# Proteome of Chinese hamster ovary (CHO DP-12) cells over a fed-batch culture with concentrated, hyperosmotic feed or control medium (rows 1–98 of 197)

CHO DP-12 cells, a Chinese hamster ovary line widely used to produce therapeutic proteins, were grown in suspension in shaking flasks. On days 3 to 6 each flask received either a highly concentrated feed (basal feed with added glucose, glutamine and asparagine) or supplemented medium as a control. The feed raises culture osmolality step by step to about 545 mOsm/kg, mainly through glucose, while the control stays near normal osmolality. Cells were harvested on day 2, before any feeding, on day 6 during growth, and on day 8, when control cultures enter stationary phase and begin to run short of glucose.

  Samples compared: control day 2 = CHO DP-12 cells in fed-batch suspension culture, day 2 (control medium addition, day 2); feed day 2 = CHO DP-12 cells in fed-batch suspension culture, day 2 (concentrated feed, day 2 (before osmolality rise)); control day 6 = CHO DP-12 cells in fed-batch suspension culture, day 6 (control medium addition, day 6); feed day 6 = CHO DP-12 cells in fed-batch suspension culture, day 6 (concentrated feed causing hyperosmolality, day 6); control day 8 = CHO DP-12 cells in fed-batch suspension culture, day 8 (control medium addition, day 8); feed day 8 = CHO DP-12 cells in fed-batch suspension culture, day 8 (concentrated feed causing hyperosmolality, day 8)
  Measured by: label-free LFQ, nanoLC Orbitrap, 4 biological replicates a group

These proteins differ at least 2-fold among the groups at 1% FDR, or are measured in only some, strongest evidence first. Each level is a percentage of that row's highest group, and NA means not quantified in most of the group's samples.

  I79_001432 Complement C1r-A subcomponent: control day 2 = NA, feed day 2 = NA, control day 6 = 21, feed day 6 = 3, control day 8 = 100, feed day 8 = 5
  H671_1g3742 Cornifin-A-like protein: control day 2 = 16, feed day 2 = 16, control day 6 = 8, feed day 6 = 100, control day 8 = 4, feed day 8 = 98
  I79_010471 Metallothionein: control day 2 = 100, feed day 2 = 92, control day 6 = 89, feed day 6 = 10, control day 8 = 92, feed day 8 = 6
  I79_001876 Ribosome-binding protein 1: control day 2 = 7, feed day 2 = 6, control day 6 = 7, feed day 6 = 78, control day 8 = 10, feed day 8 = 100
  Gpx1 Glutathione peroxidase: control day 2 = 37, feed day 2 = 36, control day 6 = 44, feed day 6 = 58, control day 8 = 9, feed day 8 = 100
  H671_1g3499 Lamina-associated polypeptide 2, isoforms beta/delta/epsilon/gamma: control day 2 = 17, feed day 2 = 10, control day 6 = NA, feed day 6 = 100, control day 8 = NA, feed day 8 = 84
  CgPICR_015988 COL6A1: control day 2 = 20, feed day 2 = 23, control day 6 = 55, feed day 6 = 17, control day 8 = 100, feed day 8 = 15
  CgPICR_007295: control day 2 = 7, feed day 2 = 9, control day 6 = 22, feed day 6 = 25, control day 8 = 100, feed day 8 = 28
  I79_012331 Clusterin: control day 2 = 13, feed day 2 = 14, control day 6 = 42, feed day 6 = 75, control day 8 = 63, feed day 8 = 100
  I79_018113 Nidogen-1: control day 2 = 19, feed day 2 = 21, control day 6 = 44, feed day 6 = 28, control day 8 = 100, feed day 8 = 45
  I79_017410 Prosaposin: control day 2 = 28, feed day 2 = 29, control day 6 = 41, feed day 6 = 50, control day 8 = 60, feed day 8 = 100
  Raly RNA-binding protein Raly-like protein: control day 2 = 100, feed day 2 = 83, control day 6 = 80, feed day 6 = 48, control day 8 = 61, feed day 8 = 27
  Sparc SPARC: control day 2 = 10, feed day 2 = 18, control day 6 = 45, feed day 6 = 21, control day 8 = 100, feed day 8 = 38
  I79_004150 Tubulointerstitial nephritis antigen-like: control day 2 = NA, feed day 2 = NA, control day 6 = 21, feed day 6 = 11, control day 8 = 100, feed day 8 = 18
  I79_010649 E3 SUMO-protein ligase RanBP2: control day 2 = 29, feed day 2 = 21, control day 6 = 24, feed day 6 = 100, control day 8 = 21, feed day 8 = 87
  Plin4 Perilipin-4: control day 2 = 23, feed day 2 = 23, control day 6 = 70, feed day 6 = 39, control day 8 = 100, feed day 8 = 33
  I79_009858 Laminin subunit alpha-5: control day 2 = 25, feed day 2 = 27, control day 6 = 49, feed day 6 = 34, control day 8 = 100, feed day 8 = 33
  I79_006244 Galectin: control day 2 = 31, feed day 2 = 32, control day 6 = 49, feed day 6 = 72, control day 8 = 68, feed day 8 = 100
  I79_023037 Protein CTLA-2-beta: control day 2 = 73, feed day 2 = 77, control day 6 = 86, feed day 6 = 27, control day 8 = 100, feed day 8 = 27
  CgPICR_014501 NOTCH2NL: control day 2 = 34, feed day 2 = 31, control day 6 = 53, feed day 6 = 25, control day 8 = 100, feed day 8 = 23
  Pxdn Peroxidasin-like: control day 2 = 29, feed day 2 = 33, control day 6 = 64, feed day 6 = 55, control day 8 = 100, feed day 8 = 60
  I79_021290 Septin-11: control day 2 = 32, feed day 2 = 35, control day 6 = 24, feed day 6 = 97, control day 8 = 40, feed day 8 = 100
  Nop56 Nucleolar protein 56: control day 2 = 47, feed day 2 = 38, control day 6 = 28, feed day 6 = 100, control day 8 = 43, feed day 8 = 70
  I79_004785 Septin-9: control day 2 = 27, feed day 2 = 31, control day 6 = 21, feed day 6 = 100, control day 8 = 26, feed day 8 = 43
  ctsz Cathepsin Z: control day 2 = 21, feed day 2 = 24, control day 6 = 24, feed day 6 = 100, control day 8 = 21, feed day 8 = 96
  Mcm2 DNA helicase: control day 2 = 89, feed day 2 = 100, control day 6 = 67, feed day 6 = 47, control day 8 = 55, feed day 8 = 19
  I79_015301 Nidogen-1: control day 2 = 24, feed day 2 = 31, control day 6 = 44, feed day 6 = 52, control day 8 = 100, feed day 8 = 58
  Hat1 Histone acetyltransferase type B catalytic subunit: control day 2 = 84, feed day 2 = 100, control day 6 = 88, feed day 6 = 51, control day 8 = 80, feed day 8 = 25
  Ssbp1 Single-stranded DNA-binding protein, mitochondrial: control day 2 = 35, feed day 2 = 39, control day 6 = 30, feed day 6 = 66, control day 8 = 29, feed day 8 = 100
  Ctsd Cathepsin D: control day 2 = 27, feed day 2 = 14, control day 6 = 59, feed day 6 = 61, control day 8 = 75, feed day 8 = 100
  Mmut Methylmalonyl-CoA mutase, mitochondrial: control day 2 = 38, feed day 2 = 22, control day 6 = 62, feed day 6 = 97, control day 8 = 81, feed day 8 = 100
  I79_020261 Sialidase-2: control day 2 = 100, feed day 2 = 100, control day 6 = 40, feed day 6 = 50, control day 8 = 23, feed day 8 = 43
  I79_002545 Trifunctional enzyme subunit alpha, mitochondrial: control day 2 = 37, feed day 2 = 43, control day 6 = 41, feed day 6 = 80, control day 8 = 54, feed day 8 = 100
  Gsn Gelsolin: control day 2 = 28, feed day 2 = 25, control day 6 = 69, feed day 6 = 27, control day 8 = 100, feed day 8 = 30
  Nop58 NOP58: control day 2 = 73, feed day 2 = 72, control day 6 = 33, feed day 6 = 100, control day 8 = 44, feed day 8 = 82
  I79_009597 Apolipoprotein A-I-binding protein: control day 2 = 32, feed day 2 = 9, control day 6 = 63, feed day 6 = 58, control day 8 = 79, feed day 8 = 100
  I79_003681 Cathepsin B: control day 2 = 26, feed day 2 = 34, control day 6 = 36, feed day 6 = 61, control day 8 = 59, feed day 8 = 100
  I79_011593 Granulins: control day 2 = 36, feed day 2 = 31, control day 6 = 54, feed day 6 = 54, control day 8 = 100, feed day 8 = 79
  H671_3g9664 Neuroblast differentiation-associated protein AHNAK-like protein: control day 2 = 63, feed day 2 = 63, control day 6 = 76, feed day 6 = 54, control day 8 = 100, feed day 8 = 32
  Srsf6 Serine and arginine-rich splicing factor 6: control day 2 = 95, feed day 2 = 100, control day 6 = 58, feed day 6 = 33, control day 8 = 60, feed day 8 = 20
  I79_012325 Lymphokine-activated killer T-cell-originated protein kinase: control day 2 = 92, feed day 2 = 89, control day 6 = 100, feed day 6 = 26, control day 8 = 59, feed day 8 = NA
  P4ha1 Prolyl 4-hydroxylase subunit alpha-1: control day 2 = 30, feed day 2 = 30, control day 6 = 46, feed day 6 = 72, control day 8 = 51, feed day 8 = 100
  I79_020107 Hypoxia up-regulated protein 1: control day 2 = 42, feed day 2 = 45, control day 6 = 46, feed day 6 = 72, control day 8 = 49, feed day 8 = 100
  Psmb9 Proteasome subunit beta: control day 2 = 42, feed day 2 = 18, control day 6 = 100, feed day 6 = 26, control day 8 = 78, feed day 8 = 65
  I79_023509 Aconitate hydratase, mitochondrial: control day 2 = 43, feed day 2 = 47, control day 6 = 45, feed day 6 = 80, control day 8 = 50, feed day 8 = 100
  Sptbn1 Spectrin beta chain, brain 1 isoform 1: control day 2 = 100, feed day 2 = 94, control day 6 = 87, feed day 6 = 52, control day 8 = 79, feed day 8 = 29
  I79_001159 A-kinase anchor protein 12: control day 2 = 76, feed day 2 = 100, control day 6 = 62, feed day 6 = 48, control day 8 = 62, feed day 8 = 22
  I79_009926 Aldose reductase: control day 2 = 37, feed day 2 = 39, control day 6 = 34, feed day 6 = 49, control day 8 = 31, feed day 8 = 100
  I79_023780 ADP-ribosylation factor-binding protein GGA2: control day 2 = 41, feed day 2 = 38, control day 6 = 100, feed day 6 = 40, control day 8 = 80, feed day 8 = 26
  CgPICR_010203 Transgelin: control day 2 = 67, feed day 2 = 77, control day 6 = 100, feed day 6 = 54, control day 8 = 97, feed day 8 = 45
  I79_020609 Heme oxygenase: control day 2 = 86, feed day 2 = 100, control day 6 = 33, feed day 6 = 52, control day 8 = 36, feed day 8 = 45
  QTRT1 Queuine tRNA-ribosyltransferase catalytic subunit 1: control day 2 = 100, feed day 2 = 81, control day 6 = 44, feed day 6 = 51, control day 8 = 41, feed day 8 = 33
  Ldlr: control day 2 = 36, feed day 2 = 36, control day 6 = 34, feed day 6 = 100, control day 8 = 42, feed day 8 = 82
  I79_006477 Peroxisomal biogenesis factor 19: control day 2 = 70, feed day 2 = 100, control day 6 = 65, feed day 6 = 39, control day 8 = 65, feed day 8 = 30
  Idh3b Isocitrate dehydrogenase: control day 2 = 20, feed day 2 = 23, control day 6 = 32, feed day 6 = 100, control day 8 = 35, feed day 8 = 88
  CgPICR_019938: control day 2 = 29, feed day 2 = 24, control day 6 = 47, feed day 6 = 31, control day 8 = 100, feed day 8 = NA
  H671_1g2646 Procollagen galactosyltransferase 1: control day 2 = 39, feed day 2 = 41, control day 6 = 49, feed day 6 = 75, control day 8 = 54, feed day 8 = 100
  Stat1 Signal transducer and activator of transcription: control day 2 = 55, feed day 2 = 59, control day 6 = 93, feed day 6 = 32, control day 8 = 100, feed day 8 = NA
  Parp1: control day 2 = NA, feed day 2 = 19, control day 6 = NA, feed day 6 = 100, control day 8 = NA, feed day 8 = 64
  I79_023832 Leucine-rich repeat flightless-interacting protein 1: control day 2 = 93, feed day 2 = 100, control day 6 = 66, feed day 6 = 54, control day 8 = 59, feed day 8 = 41
  Dnajc7 DnaJ-like subfamily C member 7: control day 2 = 76, feed day 2 = 100, control day 6 = 47, feed day 6 = 45, control day 8 = 39, feed day 8 = 32
  H671_xg20290 Ubiquilin-2-like protein: control day 2 = NA, feed day 2 = NA, control day 6 = 85, feed day 6 = 33, control day 8 = 100, feed day 8 = 27
  Pcna Proliferating cell nuclear antigen: control day 2 = 94, feed day 2 = 100, control day 6 = 74, feed day 6 = 49, control day 8 = 69, feed day 8 = 39
  Eef1d Elongation factor 1-delta: control day 2 = 83, feed day 2 = 100, control day 6 = 54, feed day 6 = 57, control day 8 = 64, feed day 8 = 30
  Cpt2 Carnitine O-palmitoyltransferase 2, mitochondrial: control day 2 = 40, feed day 2 = 42, control day 6 = 60, feed day 6 = 89, control day 8 = 66, feed day 8 = 100
  I79_013090 Myosin-Vb: control day 2 = 51, feed day 2 = 21, control day 6 = 76, feed day 6 = 75, control day 8 = 100, feed day 8 = 93
  H671_4g12038 Short-chain specific acyl-CoA dehydrogenase: control day 2 = 35, feed day 2 = 34, control day 6 = 37, feed day 6 = 57, control day 8 = 51, feed day 8 = 100
  CgPICR_021359 ETHE1: control day 2 = 37, feed day 2 = 36, control day 6 = 33, feed day 6 = 55, control day 8 = 37, feed day 8 = 100
  I79_022367 Nucleobindin-2: control day 2 = 40, feed day 2 = 46, control day 6 = 56, feed day 6 = 87, control day 8 = 59, feed day 8 = 100
  I79_016283 Pleckstrin-likey-like domain family B member 3: control day 2 = 29, feed day 2 = 24, control day 6 = 31, feed day 6 = 46, control day 8 = 30, feed day 8 = 100
  I79_013109 UDP-N-acetylhexosamine pyrophosphorylase: control day 2 = 46, feed day 2 = 46, control day 6 = 46, feed day 6 = 88, control day 8 = 46, feed day 8 = 100
  H671_1g1151 Regulator of nonsense transcripts 1: control day 2 = 92, feed day 2 = 100, control day 6 = 82, feed day 6 = 53, control day 8 = 83, feed day 8 = 42
  Ak3 GTP:AMP phosphotransferase AK3, mitochondrial: control day 2 = 36, feed day 2 = 41, control day 6 = 68, feed day 6 = 72, control day 8 = 66, feed day 8 = 100
  CgPICR_002480 Citrate synthase: control day 2 = 46, feed day 2 = 57, control day 6 = 45, feed day 6 = 84, control day 8 = 49, feed day 8 = 100
  I79_018339 Xanthine dehydrogenase/oxidase: control day 2 = 28, feed day 2 = 23, control day 6 = 64, feed day 6 = 67, control day 8 = 100, feed day 8 = 44
  Lgmn Legumain: control day 2 = 39, feed day 2 = 31, control day 6 = 54, feed day 6 = 92, control day 8 = 70, feed day 8 = 100
  Eif4g1 Eukaryotic translation initiation factor 4 gamma 1: control day 2 = 93, feed day 2 = 100, control day 6 = 86, feed day 6 = 56, control day 8 = 80, feed day 8 = 39
  Mov10 Putative helicase MOV-10: control day 2 = 36, feed day 2 = 37, control day 6 = 100, feed day 6 = 92, control day 8 = 95, feed day 8 = 52
  Mcm4 DNA helicase: control day 2 = 100, feed day 2 = 89, control day 6 = 68, feed day 6 = 41, control day 8 = 61, feed day 8 = 27
  CgPICR_012698: control day 2 = 39, feed day 2 = 39, control day 6 = 47, feed day 6 = 61, control day 8 = 55, feed day 8 = 100
  CgPICR_020968 VASP: control day 2 = 38, feed day 2 = 41, control day 6 = 40, feed day 6 = 100, control day 8 = 37, feed day 8 = 88
  CIAPIN1 Anamorsin: control day 2 = 100, feed day 2 = 95, control day 6 = 81, feed day 6 = 39, control day 8 = 57, feed day 8 = 33
  Kpna2 Importin subunit alpha: control day 2 = 100, feed day 2 = 99, control day 6 = 88, feed day 6 = 60, control day 8 = 74, feed day 8 = 39
  CgPICR_012761: control day 2 = 83, feed day 2 = 100, control day 6 = 56, feed day 6 = 45, control day 8 = 49, feed day 8 = 40
  Uap1l1 UDP-N-acetylhexosamine pyrophosphorylase-like protein 1: control day 2 = 61, feed day 2 = 58, control day 6 = 84, feed day 6 = 43, control day 8 = 100, feed day 8 = 39
  CgPICR_005199 E3 ubiquitin-protein ligase: control day 2 = 62, feed day 2 = 100, control day 6 = 62, feed day 6 = NA, control day 8 = 60, feed day 8 = 23
  Hmgcl: control day 2 = 41, feed day 2 = 60, control day 6 = 40, feed day 6 = 64, control day 8 = 53, feed day 8 = 100
  Eif3g Eukaryotic translation initiation factor 3 subunit G: control day 2 = 63, feed day 2 = 100, control day 6 = 59, feed day 6 = 35, control day 8 = 65, feed day 8 = 33
  CgPICR_009798 Leukocyte elastase inhibitor A: control day 2 = 42, feed day 2 = 33, control day 6 = 78, feed day 6 = 52, control day 8 = 100, feed day 8 = 52
  Hexim1 Hexamethylene bis-acetamide inducible 1: control day 2 = 91, feed day 2 = 100, control day 6 = 88, feed day 6 = 60, control day 8 = 90, feed day 8 = 42
  CgPICR_000845 DHX9: control day 2 = 77, feed day 2 = 100, control day 6 = 77, feed day 6 = 36, control day 8 = 85, feed day 8 = 45
  H671_21527 Protein ETHE1: control day 2 = 47, feed day 2 = 37, control day 6 = 45, feed day 6 = 82, control day 8 = 50, feed day 8 = 100
  CgPICR_006396 HADHB: control day 2 = 39, feed day 2 = 47, control day 6 = 45, feed day 6 = 100, control day 8 = 58, feed day 8 = 94
  I79_009215 Glutathione peroxidase: control day 2 = 100, feed day 2 = 56, control day 6 = 39, feed day 6 = 50, control day 8 = 23, feed day 8 = 50
  Ago2 Protein argonaute-2: control day 2 = 52, feed day 2 = 25, control day 6 = 61, feed day 6 = 100, control day 8 = NA, feed day 8 = NA
  I79_016939 Non-muscle caldesmon: control day 2 = 45, feed day 2 = 52, control day 6 = 50, feed day 6 = 100, control day 8 = 100, feed day 8 = 95
  H671_5g13632 Laminin subunit beta-1: control day 2 = NA, feed day 2 = NA, control day 6 = 100, feed day 6 = 6, control day 8 = 96, feed day 8 = 62
  I79_002145 Ribosomal L1 domain-containing protein 1: control day 2 = 100, feed day 2 = 95, control day 6 = 73, feed day 6 = 62, control day 8 = 59, feed day 8 = 44

Cornifin-A, septin-11, RanBP2, lamina-associated polypeptide 2 and cathepsin Z peak in fed cultures on days 6 and 8 and stay low in the controls; septin-9 peaks in fed cells on day 6 only. Glutathione peroxidase 1 reaches its highest level in fed cells on day 8, while metallothionein falls sharply in fed cultures and Mcm2 and Hat1 are lowest there. Extracellular-matrix proteins such as collagen VI alpha-1, nidogen-1, laminin alpha-5 and SPARC peak in day-8 controls; note that the two arms differ in nutrient supply as well as osmolality.